# Proteome of human VCaP prostate cancer cells treated with an ERG inhibitor, abiraterone or apalutamide, alone and in combination

VCaP cells come from a prostate cancer metastasis. They carry the TMPRSS2-ERG fusion, so they overexpress the ERG transcription factor, and they depend on androgen receptor (AR) signalling. The cells were treated with the small-molecule ERG inhibitor ERGi-USU, with the androgen-synthesis (CYP17A1) inhibitor abiraterone, or with the AR antagonist apalutamide, each alone or with an ARPI combined with the ERG inhibitor, and compared with vehicle-treated cells.

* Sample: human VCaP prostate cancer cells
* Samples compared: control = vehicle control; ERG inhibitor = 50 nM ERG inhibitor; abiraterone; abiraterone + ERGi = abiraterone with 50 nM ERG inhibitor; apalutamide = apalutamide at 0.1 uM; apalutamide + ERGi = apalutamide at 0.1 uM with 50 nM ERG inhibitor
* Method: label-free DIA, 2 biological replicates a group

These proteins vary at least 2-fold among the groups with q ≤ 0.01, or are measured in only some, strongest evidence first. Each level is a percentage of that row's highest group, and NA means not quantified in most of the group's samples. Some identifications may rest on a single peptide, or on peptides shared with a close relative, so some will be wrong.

| gene name | name | control | ERG inhibitor | abiraterone | abiraterone + ERGi | apalutamide | apalutamide + ERGi |
| --- | --- | --- | --- | --- | --- | --- | --- |
| CST2 | Cystatin-SA | 100 | 52 | 49 | 49 | 21 | 15 |
| CHGA | Chromogranin-A | 58 | 77 | 68 | 100 | 27 | 8 |
| MGP | Matrix Gla protein | 100 | 60 | 70 | 53 | 31 | 16 |
| THBS1 | Thrombospondin-1 | 100 | 68 | 78 | 66 | 45 | 37 |
| DHCR24 | Delta(24)-sterol reductase | 53 | 56 | 100 | 92 | 47 | 41 |
| NPY | Pro-neuropeptide Y | 100 | 68 | 86 | 67 | 33 | 30 |
| ITM2A | Integral membrane protein 2A | 100 | 62 | 80 | 65 | 48 | 48 |
| TMPRSS2 | Transmembrane protease serine 2 | 100 | 80 | 67 | 63 | 50 | 45 |
| PLPP1 | Phospholipid phosphatase 1 | 100 | 70 | 70 | 62 | 54 | 48 |
| RTL8C/RTL8B | Retrotransposon Gag-like protein 8C | 78 | 45 | 70 | 68 | 82 | 100 |
| FBLN2 | Fibulin-2 | 47 | 71 | 80 | 79 | 100 | 99 |

The androgen-regulated protease TMPRSS2 and neuropeptide Y are highest in control cells and lowest in the two apalutamide groups, with the abiraterone groups in between, as expected from blocking AR signalling. Few proteins pass the test for differences among the six conditions, but with two replicates per group this does not show that the rest of the proteome is unchanged.